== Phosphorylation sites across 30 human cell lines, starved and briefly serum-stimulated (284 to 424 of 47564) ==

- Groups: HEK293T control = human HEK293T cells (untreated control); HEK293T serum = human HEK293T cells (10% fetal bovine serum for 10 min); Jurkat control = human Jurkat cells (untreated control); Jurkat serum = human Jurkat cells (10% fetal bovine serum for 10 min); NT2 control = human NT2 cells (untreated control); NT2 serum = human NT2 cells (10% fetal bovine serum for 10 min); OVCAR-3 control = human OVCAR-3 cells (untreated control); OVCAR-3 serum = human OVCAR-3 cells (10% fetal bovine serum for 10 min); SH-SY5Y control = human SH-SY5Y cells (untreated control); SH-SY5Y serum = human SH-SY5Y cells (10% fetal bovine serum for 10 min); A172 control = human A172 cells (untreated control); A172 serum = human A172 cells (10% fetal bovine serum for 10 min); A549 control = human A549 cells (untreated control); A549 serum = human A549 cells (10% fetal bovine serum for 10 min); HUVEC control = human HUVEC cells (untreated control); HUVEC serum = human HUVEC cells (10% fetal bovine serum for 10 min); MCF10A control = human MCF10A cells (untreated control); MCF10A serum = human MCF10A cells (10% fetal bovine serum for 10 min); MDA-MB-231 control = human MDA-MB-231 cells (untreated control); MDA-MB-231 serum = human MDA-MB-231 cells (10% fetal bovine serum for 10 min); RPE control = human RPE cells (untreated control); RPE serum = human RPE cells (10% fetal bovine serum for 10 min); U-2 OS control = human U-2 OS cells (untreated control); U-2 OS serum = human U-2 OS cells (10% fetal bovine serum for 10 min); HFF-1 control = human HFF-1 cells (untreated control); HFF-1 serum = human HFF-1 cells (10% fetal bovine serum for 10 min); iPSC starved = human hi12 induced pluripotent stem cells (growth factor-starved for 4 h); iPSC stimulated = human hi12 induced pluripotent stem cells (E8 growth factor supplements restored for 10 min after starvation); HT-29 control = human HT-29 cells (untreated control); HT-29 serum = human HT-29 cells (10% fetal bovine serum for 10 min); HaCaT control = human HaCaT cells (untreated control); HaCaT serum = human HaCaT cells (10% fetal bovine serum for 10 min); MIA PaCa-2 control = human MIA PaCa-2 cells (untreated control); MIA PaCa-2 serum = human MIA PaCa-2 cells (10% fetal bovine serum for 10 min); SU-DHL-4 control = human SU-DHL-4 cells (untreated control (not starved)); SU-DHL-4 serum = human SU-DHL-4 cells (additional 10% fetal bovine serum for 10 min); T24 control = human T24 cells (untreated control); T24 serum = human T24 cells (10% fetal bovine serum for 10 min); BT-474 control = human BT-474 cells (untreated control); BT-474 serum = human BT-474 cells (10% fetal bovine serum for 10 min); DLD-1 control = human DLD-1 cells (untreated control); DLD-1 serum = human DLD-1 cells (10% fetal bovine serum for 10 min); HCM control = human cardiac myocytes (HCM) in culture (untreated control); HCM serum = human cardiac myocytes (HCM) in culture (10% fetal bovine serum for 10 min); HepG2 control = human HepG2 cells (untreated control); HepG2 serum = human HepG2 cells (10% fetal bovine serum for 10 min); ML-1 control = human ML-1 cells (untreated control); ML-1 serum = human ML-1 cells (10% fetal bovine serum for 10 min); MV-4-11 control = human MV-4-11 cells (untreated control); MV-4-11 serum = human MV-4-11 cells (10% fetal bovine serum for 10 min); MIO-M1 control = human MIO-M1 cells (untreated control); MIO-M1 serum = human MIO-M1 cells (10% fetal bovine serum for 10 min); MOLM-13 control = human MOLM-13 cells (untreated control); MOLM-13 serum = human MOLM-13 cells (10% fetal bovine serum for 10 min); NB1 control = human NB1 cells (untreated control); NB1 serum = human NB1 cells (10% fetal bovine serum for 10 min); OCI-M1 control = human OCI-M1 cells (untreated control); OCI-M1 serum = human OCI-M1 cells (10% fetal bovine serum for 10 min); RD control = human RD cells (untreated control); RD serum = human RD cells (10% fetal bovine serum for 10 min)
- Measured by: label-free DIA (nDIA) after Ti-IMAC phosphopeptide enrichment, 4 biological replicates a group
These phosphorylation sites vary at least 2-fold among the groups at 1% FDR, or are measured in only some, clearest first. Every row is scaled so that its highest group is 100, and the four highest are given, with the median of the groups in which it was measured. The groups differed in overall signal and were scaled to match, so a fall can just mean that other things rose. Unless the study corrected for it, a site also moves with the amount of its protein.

- Rho GTPase-activating protein 31 (ARHGAP31 S1178) [Q2M1Z3]: HUVEC serum (100), HUVEC control (88), HFF-1 control (47), HFF-1 serum (43), median of 32 (6)
- Ankyrin-2 (ANK2 S2127) [Q01484]: NB1 control (100), NB1 serum (98), SH-SY5Y serum (11), SH-SY5Y control (9), median of 22 (<1)
- A-kinase anchor protein 12 (AKAP12 S612) [Q02952]: HCM serum (100), HCM control (90), HFF-1 serum (83), HFF-1 control (64), median of 48 (11)
- Protein Shroom4 (SHROOM4 S686) [Q9ULL8]: HUVEC control (100), HUVEC serum (93), MIO-M1 control (25), MIO-M1 serum (25), median of 28 (2)
- Protein Niban 2 (NIBAN2 S696) [Q96TA1]: HFF-1 serum (100), RPE serum (59), HCM serum (51), T24 serum (41), median of 60 (13)
- Nexilin (NEXN S365) [Q0ZGT2]: HFF-1 control (100), HFF-1 serum (88), RPE control (62), RPE serum (54), median of 50 (4)
- High mobility group protein HMG-I/HMG-Y (HMGA1 T53) [P17096]: T24 control (100), HT-29 control (62), T24 serum (61), NT2 control (57), median of 58 (2)
- Rap guanine nucleotide exchange factor 2 (RAPGEF2 S1089) [Q9Y4G8]: HFF-1 serum (100), HFF-1 control (27), HCM serum (19), OVCAR-3 control (19), median of 44 (2)
- G-protein-signaling modulator 1 (GPSM1 S545) [Q86YR5]: A172 control (100), A172 serum (97), HFF-1 serum (42), HUVEC serum (33), median of 50 (10)
- Signal recognition particle receptor subunit beta (SRPRB S112) [Q9Y5M8]: MCF10A control (100), MCF10A serum (93), HepG2 serum (82), HepG2 control (72), median of 60 (6)
- Translocation protein SEC62 (SEC62 S335) [Q99442]: SU-DHL-4 control (100), SU-DHL-4 serum (83), HT-29 serum (37), HT-29 control (37), median of 42 (3)
- Coxsackievirus and adenovirus receptor (CXADR S332) [P78310]: NT2 control (100), NT2 serum (87), iPSC stimulated (51), iPSC starved (42), median of 48 (5)
- Mediator of DNA damage checkpoint protein 1 (MDC1 T1239) [Q14676]: HepG2 serum (100), MIO-M1 serum (94), OCI-M1 serum (94), OCI-M1 control (92), median of 48 (25)
- Protein AF-17 (MLLT6 S382) [P55198]: BT-474 serum (100), BT-474 control (88), HT-29 serum (72), HT-29 control (67), median of 58 (8)
- Supervillin (SVIL S547) [O95425]: HCM serum (100), HCM control (74), HFF-1 serum (40), RPE serum (20), median of 26 (2)
- Podocalyxin (PODXL S529) [O00592]: iPSC stimulated (100), A172 control (76), iPSC starved (75), A172 serum (50), median of 42 (4)
- Protein AHNAK2 (AHNAK2 S2831) [Q8IVF2]: HCM control (100), HCM serum (45), HaCaT control (29), HaCaT serum (26), median of 32 (3)
- High mobility group protein HMGI-C (HMGA2 S44) [P52926]: NT2 control (100), T24 control (79), T24 serum (67), OVCAR-3 control (55), median of 40 (<1)
- Rho guanine nucleotide exchange factor 2 (ARHGEF2 S932) [Q92974]: MIA PaCa-2 control (100), SU-DHL-4 serum (92), MIA PaCa-2 serum (89), SU-DHL-4 control (85), median of 40 (1)
- Protocadherin-10 (PCDH10 S897) [Q9P2E7]: HUVEC control (100), HUVEC serum (99), MIO-M1 serum (66), RPE serum (59), median of 18 (15)
- Glutamate receptor-interacting protein 1 (GRIP1 S43) [Q9Y3R0]: MCF10A control (100), HaCaT serum (84), HaCaT control (81), MCF10A serum (71), median of 34 (28)
- Tensin-2 (TNS2 S1003) [Q63HR2]: HFF-1 serum (100), HCM serum (42), ML-1 serum (41), MIO-M1 serum (36), median of 44 (9)
- Sin3 histone deacetylase corepressor complex component SDS3 (SUDS3 S237) [Q9H7L9]: SH-SY5Y control (100), NT2 control (95), SH-SY5Y serum (94), NT2 serum (86), median of 60 (52)
- Protein KRI1 homolog (KRI1 S480) [Q8N9T8]: OCI-M1 control (100), OCI-M1 serum (81), iPSC starved (20), Jurkat serum (17), median of 42 (4)
- SURP and G-patch domain-containing protein 2 (SUGP2 T7) [Q8IX01]: HCM serum (100), HFF-1 serum (74), MIO-M1 serum (65), MIA PaCa-2 serum (30), median of 38 (3)
- Lipolysis-stimulated lipoprotein receptor (LSR T501) [Q86X29]: DLD-1 serum (100), DLD-1 control (65), OVCAR-3 control (44), OVCAR-3 serum (40), median of 32 (4)
- Starch-binding domain-containing protein 1 (STBD1 S211) [O95210]: MCF10A control (100), MCF10A serum (83), HepG2 serum (53), MIO-M1 serum (45), median of 54 (3)
- LIM and calponin homology domains-containing protein 1 (LIMCH1 S621) [Q9UPQ0]: NB1 control (100), NB1 serum (95), SH-SY5Y control (5), SH-SY5Y serum (5), median of 22 (1)
- Centrosomal protein of 170 kDa (CEP170 Y240) [Q5SW79]: MIO-M1 serum (100), HCM control (100), RPE serum (96), RPE control (95), median of 38 (10)
- Serine/arginine repetitive matrix protein 2 (SRRM2 T2599) [Q9UQ35]: MIA PaCa-2 control (100), MIA PaCa-2 serum (75), T24 control (70), NT2 control (64), median of 46 (7)
- Zinc finger protein 316 (ZNF316 S112) [A6NFI3]: SU-DHL-4 control (100), SU-DHL-4 serum (85), SH-SY5Y control (74), HaCaT control (72), median of 56 (<1)
- Protein virilizer homolog (VIRMA S1579) [Q69YN4]: SU-DHL-4 control (100), HepG2 control (87), HepG2 serum (84), SU-DHL-4 serum (83), median of 60 (55)
- Spectrin beta chain, non-erythrocytic 2 (SPTBN2 T2354) [O15020]: SH-SY5Y control (100), HEK293T control (41), BT-474 control (39), SH-SY5Y serum (35), median of 20 (5)
- SH2 domain-containing protein 5 (SH2D5 S197) [Q6ZV89]: HFF-1 serum (100), HFF-1 control (81), RPE serum (81), RPE control (59), median of 52 (9)
- Apoptosis-stimulating of p53 protein 2 (TP53BP2 S361) [Q13625]: HEK293T control (100), HEK293T serum (77), A172 control (30), MIO-M1 serum (28), median of 46 (3)
- Neuroblast differentiation-associated protein AHNAK (AHNAK S5749) [Q09666]: HFF-1 control (100), A172 control (92), HaCaT control (44), A172 serum (44), median of 60 (6)
- Prelamin-A/C (LMNA S407) [P02545]: HaCaT control (100), HaCaT serum (63), T24 serum (52), HT-29 serum (37), median of 38 (<1)
- Liprin-alpha-3 (PPFIA3 S17) [O75145]: NB1 serum (100), NB1 control (75), ML-1 serum (40), ML-1 control (34), median of 58 (6)
- SRC kinase signaling inhibitor 1 (SRCIN1 S1043) [Q9C0H9]: BT-474 control (100), BT-474 serum (90), NB1 control (7), NB1 serum (7), median of 30 (<1)
- Msx2-interacting protein (SPEN T1140) [Q96T58]: SU-DHL-4 control (100), SU-DHL-4 serum (88), HT-29 control (72), HT-29 serum (62), median of 58 (27)
- Rho GTPase-activating protein 45 (ARHGAP45 S951) [Q92619]: MV-4-11 control (100), MV-4-11 serum (91), MDA-MB-231 serum (39), MOLM-13 control (37), median of 32 (3)
- B-cell lymphoma/leukemia 11B (BCL11B S97) [Q9C0K0]: Jurkat control (100), Jurkat serum (76), U-2 OS control (3), HT-29 control (1), median of 14 (<1)
- UTP--glucose-1-phosphate uridylyltransferase (UGP2 S13) [Q16851]: HCM serum (100), HCM control (82), HFF-1 serum (44), MIO-M1 serum (17), median of 56 (3)
- Protein tweety homolog 2 (TTYH2 S504) [Q9BSA4]: HCM serum (100), ML-1 serum (96), HCM control (95), ML-1 control (78), median of 32 (27)
- Myristoylated alanine-rich C-kinase substrate (MARCKS S101) [P29966]: HFF-1 serum (100), RPE serum (75), HCM serum (62), MDA-MB-231 serum (57), median of 58 (15)
- Dematin (DMTN S333) [Q08495]: OCI-M1 serum (100), OCI-M1 control (82), HepG2 serum (66), HepG2 control (62), median of 54 (4)
- Transmembrane protein 40 (TMEM40 S137) [Q8WWA1]: MCF10A control (100), MCF10A serum (76), HaCaT control (40), HaCaT serum (40), median of 36 (2)
- Nucleobindin-1 (NUCB1 S369) [Q02818]: HCM serum (100), HCM control (92), HFF-1 control (76), HFF-1 serum (68), median of 42 (3)
- Tumor necrosis factor receptor superfamily member 6 (FAS S212) [P25445]: MCF10A serum (100), MCF10A control (83), HFF-1 control (51), RPE control (48), median of 44 (12)
- Signal-induced proliferation-associated protein 1 (SIPA1 S74) [Q96FS4]: SU-DHL-4 serum (100), MV-4-11 control (98), MV-4-11 serum (98), SU-DHL-4 control (77), median of 52 (10)
- Epiplakin (EPPK1 S2508) [P58107]: HT-29 control (100), HT-29 serum (98), HaCaT control (92), HaCaT serum (73), median of 28 (4)
- Protein NDRG1 (NDRG1 T366) [Q92597]: MCF10A control (100), HUVEC control (58), HCM serum (57), HCM control (54), median of 56 (10)
- Tensin-2 (TNS2 S825) [Q63HR2]: HFF-1 control (100), HFF-1 serum (66), HUVEC control (42), MIO-M1 control (40), median of 36 (6)
- Synaptojanin-1 (SYNJ1 S1392) [O43426]: HFF-1 control (100), A172 serum (59), A172 control (56), HUVEC control (45), median of 50 (17)
- Neuroblast differentiation-associated protein AHNAK (AHNAK S3326) [Q09666]: HCM control (100), HFF-1 control (55), HCM serum (40), HT-29 control (30), median of 46 (2)
- Synaptopodin-2 (SYNPO2 S906) [Q9UMS6]: HFF-1 control (100), HFF-1 serum (53), HCM control (45), SH-SY5Y control (37), median of 26 (4)
- Cdc42 effector protein 4 (CDC42EP4 S174) [Q9H3Q1]: MCF10A serum (100), U-2 OS serum (45), ML-1 serum (33), A549 serum (33), median of 56 (5)
- Synaptotagmin-like protein 4 (SYTL4 S274) [Q96C24]: HUVEC control (100), HUVEC serum (92), HaCaT serum (26), HaCaT control (25), median of 48 (6)
- Secretory carrier-associated membrane protein 2 (SCAMP2 T109) [O15127]: HCM serum (100), HCM control (88), MIO-M1 serum (46), MIO-M1 control (36), median of 40 (<1)
- Rho guanine nucleotide exchange factor 12 (ARHGEF12 S1288) [Q9NZN5]: HFF-1 serum (100), BT-474 control (81), BT-474 serum (70), HCM serum (59), median of 58 (11)
- Large ribosomal subunit protein uL3 (RPL3 S13) [P39023]: MOLM-13 serum (100), MOLM-13 control (96), SU-DHL-4 control (13), HCM serum (7), median of 46 (<1)
- Testis-specific Y-encoded-like protein 2 (TSPYL2 S20) [Q9H2G4]: MIA PaCa-2 serum (100), MIA PaCa-2 control (96), NT2 control (94), T24 serum (94), median of 54 (14)
- Synaptopodin (SYNPO S685) [Q8N3V7]: HUVEC control (100), HUVEC serum (86), ML-1 control (77), RPE control (69), median of 58 (3)
- Phospholipase D1 (PLD1 S629) [Q13393]: HUVEC serum (100), HUVEC control (82), HepG2 serum (59), HepG2 control (53), median of 44 (7)
- Dedicator of cytokinesis protein 5 (DOCK5 S1789) [Q9H7D0]: MCF10A serum (100), NB1 serum (83), HCM serum (67), A549 serum (65), median of 58 (5)
- Serine/threonine-protein kinase MRCK gamma (CDC42BPG S1492) [Q6DT37]: BT-474 serum (100), BT-474 control (96), DLD-1 serum (79), DLD-1 control (66), median of 30 (9)
- Stathmin (STMN1 S63) [P16949]: SU-DHL-4 serum (100), SU-DHL-4 control (86), MIA PaCa-2 serum (35), HaCaT serum (30), median of 52 (<1)
- BAR/IMD domain-containing adapter protein 2-like 2 (BAIAP2L2 S231) [Q6UXY1]: HT-29 control (100), HT-29 serum (100), A549 control (87), HepG2 serum (85), median of 14 (1)
- Microtubule-associated protein 1B (MAP1B S1666) [P46821]: A172 serum (100), iPSC stimulated (53), A172 control (53), HUVEC serum (49), median of 38 (14)
- Myocyte-specific enhancer factor 2D (MEF2D S450) [Q14814]: NB1 control (100), NB1 serum (54), HUVEC control (46), MIO-M1 control (41), median of 54 (4)
- Vimentin (VIM S214) [P08670]: MIA PaCa-2 serum (100), MIA PaCa-2 control (90), HCM control (30), HCM serum (24), median of 40 (6)
- Serine/arginine-rich splicing factor 2 (SRSF2 S208) [Q01130]: SU-DHL-4 control (100), SU-DHL-4 serum (88), HepG2 serum (32), HepG2 control (32), median of 56 (1)
- BAR/IMD domain-containing adapter protein 2-like 1 (BAIAP2L1 S331) [Q9UHR4]: HT-29 serum (100), HT-29 control (97), MCF10A control (96), HaCaT serum (84), median of 52 (37)
- Desmoplakin (DSP S176) [P15924]: HaCaT control (100), MCF10A serum (78), HaCaT serum (74), MCF10A control (56), median of 24 (4)
- SH3 and multiple ankyrin repeat domains protein 3 (SHANK3 S1240) [Q9BYB0]: HUVEC serum (100), HUVEC control (70), NB1 serum (4), HepG2 serum (4), median of 34 (<1)
- Microtubule-associated protein 2 (MAP2 S833) [P11137]: NB1 serum (100), NB1 control (70), ML-1 serum (64), ML-1 control (53), median of 42 (9)
- Solute carrier family 2, facilitated glucose transporter member 3 (SLC2A3 S485) [P11169]: iPSC stimulated (100), NT2 control (92), NT2 serum (91), iPSC starved (91), median of 50 (10)
- Protein FAM110A (FAM110A S78) [Q9BQ89]: T24 control (100), BT-474 control (69), T24 serum (64), BT-474 serum (43), median of 52 (4)
- EH domain-binding protein 1 (EHBP1 S1058) [Q8NDI1]: T24 serum (100), MIA PaCa-2 control (74), MIA PaCa-2 serum (57), T24 control (26), median of 54 (<1)
- Receptor tyrosine-protein kinase erbB-2 (ERBB2 Y1248) [P04626]: BT-474 control (100), BT-474 serum (62), HepG2 control (1), MCF10A serum (<1), median of 26 (<1)
- SH3 and multiple ankyrin repeat domains protein 2 (SHANK2 S1256) [Q9UPX8]: BT-474 control (100), NT2 control (32), BT-474 serum (31), HepG2 serum (30), median of 32 (<1)
- Junctional cadherin 5-associated protein (JCAD S1123) [Q9P266]: HFF-1 control (100), HUVEC control (78), HFF-1 serum (54), HUVEC serum (49), median of 26 (3)
- Very-long-chain (3R)-3-hydroxyacyl-CoA dehydratase 3 (HACD3 S114) [Q9P035]: U-2 OS serum (100), iPSC stimulated (81), HUVEC serum (64), A549 control (63), median of 60 (14)
- Neuroblast differentiation-associated protein AHNAK (AHNAK T4877) [Q09666]: HCM serum (100), HCM control (86), MIO-M1 control (85), MIO-M1 serum (73), median of 28 (1)
- Polyhomeotic-like protein 3 (PHC3 S263) [Q8NDX5]: SU-DHL-4 control (100), SU-DHL-4 serum (93), Jurkat control (90), OVCAR-3 control (76), median of 48 (7)
- Tropomyosin alpha-1 chain (TPM1 S87) [P09493]: HFF-1 control (100), HFF-1 serum (70), RPE control (23), RPE serum (20), median of 44 (5)
- Protein FAM171A2 (FAM171A2 S446) [A8MVW0]: SH-SY5Y control (100), OVCAR-3 control (49), SH-SY5Y serum (45), NB1 control (37), median of 46 (5)
- Actin-related protein 2/3 complex subunit 1B (ARPC1B S310) [O15143]: HFF-1 serum (100), HCM serum (65), RPE serum (43), HCM control (40), median of 60 (5)
- Glutathione S-transferase P (GSTP1 S43) [P09211]: MCF10A serum (100), MCF10A control (73), A549 control (49), A549 serum (42), median of 54 (1)
- Unconventional myosin-IXa (MYO9A S2464) [B2RTY4]: HEK293T control (100), HT-29 control (89), HCM control (76), HFF-1 control (66), median of 42 (9)
- Kinesin-like protein KIF21A (KIF21A S853) [Q7Z4S6]: SH-SY5Y serum (100), NB1 serum (84), A549 serum (81), MCF10A serum (59), median of 54 (19)
- E3 ubiquitin-protein ligase RNF169 (RNF169 S12) [Q8NCN4]: HUVEC serum (100), HUVEC control (93), HT-29 serum (91), HepG2 serum (88), median of 56 (62)
- Neuron navigator 3 (NAV3 S1245) [Q8IVL0]: HFF-1 control (100), MV-4-11 control (88), MV-4-11 serum (86), A172 control (49), median of 38 (19)
- Integrin beta-4 (ITGB4 S1457) [P16144]: MCF10A control (100), MCF10A serum (80), HT-29 control (60), HT-29 serum (56), median of 38 (9)
- Telomere-associated protein RIF1 (RIF1 S2196) [Q5UIP0]: NT2 control (100), HEK293T control (57), MIA PaCa-2 control (56), Jurkat control (50), median of 54 (6)
- Prospero homeobox protein 1 (PROX1 S199) [Q92786]: SH-SY5Y control (100), SH-SY5Y serum (94), HepG2 control (89), HepG2 serum (87), median of 28 (1)
- Pre-mRNA cleavage complex 2 protein Pcf11 (PCF11 S1520) [O94913]: HaCaT control (100), SU-DHL-4 control (94), HaCaT serum (92), SU-DHL-4 serum (83), median of 36 (2)
- Galanin peptides (GAL S116) [P22466]: NB1 serum (100), NB1 control (63), iPSC stimulated (21), iPSC starved (14), median of 22 (<1)
- Formin-like protein 1 (FMNL1 S184) [O95466]: Jurkat control (100), SU-DHL-4 serum (99), Jurkat serum (99), SU-DHL-4 control (98), median of 46 (2)
- V-type immunoglobulin domain-containing suppressor of T-cell activation (VSIR S235) [Q9H7M9]: HFF-1 serum (100), HFF-1 control (26), ML-1 serum (24), HCM serum (10), median of 34 (2)
- Perilipin-3 (PLIN3 S130) [O60664]: HFF-1 serum (100), HCM serum (29), MV-4-11 serum (22), U-2 OS serum (21), median of 60 (1)
- Semaphorin-4B (SEMA4B S818) [Q9NPR2]: ML-1 control (100), ML-1 serum (51), HT-29 serum (44), HT-29 control (43), median of 60 (3)
- Killer cell lectin-like receptor subfamily G member 2 (KLRG2 S177) [A4D1S0]: OVCAR-3 control (100), OVCAR-3 serum (82), BT-474 control (47), NT2 control (19), median of 16 (<1)
- PALM2-AKAP2 fusion protein (PALM2AKAP2 S951) [Q9Y2D5]: HFF-1 serum (100), HUVEC serum (72), HCM serum (60), HUVEC control (58), median of 54 (9)
- Platelet endothelial aggregation receptor 1 (PEAR1 S953) [Q5VY43]: HUVEC control (100), HUVEC serum (57), HCM control (29), MDA-MB-231 control (7), median of 28 (1)
- Microtubule-associated protein 1B (MAP1B S1322) [P46821]: NB1 serum (100), NB1 control (99), HCM serum (88), A172 control (83), median of 46 (27)
- BUD13 homolog (BUD13 S358) [Q9BRD0]: SU-DHL-4 serum (100), HaCaT control (97), SU-DHL-4 control (90), HaCaT serum (84), median of 28 (9)
- Ankyrin repeat domain-containing protein 27 (ANKRD27 S634) [Q96NW4]: SU-DHL-4 control (100), SU-DHL-4 serum (85), HT-29 serum (70), Jurkat control (57), median of 46 (4)
- Plectin (PLEC S4396) [Q15149]: HFF-1 serum (100), HCM serum (67), HFF-1 control (49), MDA-MB-231 control (41), median of 58 (11)
- Ena/VASP-like protein (EVL S369) [Q9UI08]: SU-DHL-4 serum (100), Jurkat control (76), SU-DHL-4 control (67), Jurkat serum (63), median of 50 (2)
- Vinculin (VCL S97) [P18206]: HFF-1 control (100), HFF-1 serum (76), A172 control (25), A172 serum (22), median of 38 (<1)
- Regulator of G-protein signaling 14 (RGS14 S478) [O43566]: Jurkat control (100), Jurkat serum (98), A172 control (51), OCI-M1 serum (44), median of 26 (3)
- Serine/threonine-protein kinase Nek9 (NEK9 T333) [Q8TD19]: HFF-1 serum (100), HCM serum (93), ML-1 serum (72), MIO-M1 serum (59), median of 56 (13)
- TP53-binding protein 1 (TP53BP1 S1101) [Q12888]: NT2 control (100), ML-1 serum (92), HT-29 control (91), HT-29 serum (91), median of 60 (44)
- Zinc finger protein 609 (ZNF609 S491) [O15014]: HT-29 control (100), HT-29 serum (81), SU-DHL-4 serum (31), SU-DHL-4 control (30), median of 58 (4)
- Heat shock protein 105 kDa (HSPH1 S190) [Q92598]: NT2 control (100), T24 serum (83), T24 control (56), MCF10A control (34), median of 32 (7)
- Microtubule-associated protein 1B (MAP1B S25) [P46821]: HFF-1 control (100), MIO-M1 control (91), MIO-M1 serum (88), A172 control (86), median of 40 (31)
- Tight junction protein 2 (TJP2 S16) [Q9UDY2]: RPE serum (100), MIO-M1 serum (71), MIO-M1 control (61), RPE control (52), median of 30 (1)
- A-kinase anchor protein 12 (AKAP12 S371) [Q02952]: HUVEC serum (100), HUVEC control (69), HCM serum (68), OVCAR-3 serum (60), median of 46 (18)
- DEP domain-containing protein 1B (DEPDC1B S436) [Q8WUY9]: iPSC stimulated (100), iPSC starved (82), NT2 serum (45), NT2 control (27), median of 28 (2)
- Synaptotagmin-like protein 3 (SYTL3 S243) [Q4VX76]: RD control (100), RD serum (95), NB1 control (37), NB1 serum (30), median of 22 (<1)
- 182 kDa tankyrase-1-binding protein (TNKS1BP1 T131) [Q9C0C2]: HFF-1 serum (100), HCM serum (76), BT-474 serum (43), MCF10A serum (36), median of 60 (9)
- Perilipin-3 (PLIN3 S303) [O60664]: HFF-1 serum (100), HFF-1 control (97), A172 serum (46), A172 control (34), median of 38 (6)
- Dematin (DMTN S92) [Q08495]: OCI-M1 control (100), OCI-M1 serum (97), A549 control (75), HepG2 serum (71), median of 50 (3)
- Nucleoprotein TPR (TPR T2137) [P12270]: RPE serum (100), MIA PaCa-2 serum (90), HUVEC serum (79), NB1 serum (78), median of 60 (31)
- Cofilin-2 (CFL2 S3) [Q9Y281]: MDA-MB-231 serum (100), ML-1 serum (92), ML-1 control (84), MDA-MB-231 control (77), median of 42 (15)
- EH domain-binding protein 1-like protein 1 (EHBP1L1 S310) [Q8N3D4]: HFF-1 serum (100), A172 serum (95), A172 control (77), HFF-1 control (70), median of 50 (12)
- Amyloid-beta A4 precursor protein-binding family A member 1 (APBA1 T305) [Q02410]: HUVEC serum (100), HFF-1 control (74), HUVEC control (70), HFF-1 serum (61), median of 40 (5)
- Small ribosomal subunit protein uS4 (RPS9 S146) [P46781]: MOLM-13 serum (100), MOLM-13 control (90), MV-4-11 serum (36), OCI-M1 control (35), median of 52 (3)
- Nucleolar protein 56 (NOP56 S570) [O00567]: Jurkat control (100), HaCaT control (78), MIA PaCa-2 serum (77), MIA PaCa-2 control (74), median of 52 (2)
- Disks large-associated protein 4 (DLGAP4 S744) [Q9Y2H0]: HCM control (100), HT-29 control (94), BT-474 control (83), HT-29 serum (42), median of 50 (4)
- Transcription intermediary factor 1-alpha (TRIM24 S654) [O15164]: NT2 serum (100), NB1 serum (91), NB1 control (73), iPSC stimulated (69), median of 58 (3)
- Protein capicua homolog (CIC T1492) [Q96RK0]: MIO-M1 serum (100), MIO-M1 control (93), NB1 serum (80), HCM serum (75), median of 58 (18)
- Nck-associated protein 5-like (NCKAP5L T1235) [Q9HCH0]: RPE control (100), HFF-1 control (82), HCM control (82), HUVEC serum (74), median of 60 (28)
- Pleckstrin homology-like domain family B member 1 (PHLDB1 S51) [Q86UU1]: HFF-1 serum (100), HCM serum (59), HUVEC serum (27), A172 serum (22), median of 30 (6)
- Serine/threonine-protein phosphatase 2A 56 kDa regulatory subunit delta isoform (PPP2R5D T63) [Q14738]: SU-DHL-4 control (100), OCI-M1 control (62), T24 control (52), MOLM-13 serum (50), median of 52 (11)
- M-phase-specific PLK1-interacting protein (MPLKIP S80) [Q8TAP9]: SU-DHL-4 control (100), SU-DHL-4 serum (85), MCF10A control (41), HEK293T control (41), median of 50 (10)
- G-protein coupled receptor family C group 5 member C (GPRC5C S344) [Q9NQ84]: ML-1 control (100), A549 control (79), A549 serum (76), ML-1 serum (74), median of 40 (6)
- Filamin-B (FLNB S2478) [O75369]: HUVEC control (100), HUVEC serum (92), MDA-MB-231 serum (25), MCF10A control (24), median of 60 (6)
- Lamina-associated polypeptide 2, isoform alpha (TMPO T160) [P42166]: HT-29 control (100), HT-29 serum (99), T24 control (99), RPE control (84), median of 60 (51)
- Pleckstrin homology-like domain family B member 1 (PHLDB1 S404) [Q86UU1]: HFF-1 control (100), RPE control (94), MIO-M1 control (89), HUVEC control (87), median of 56 (12)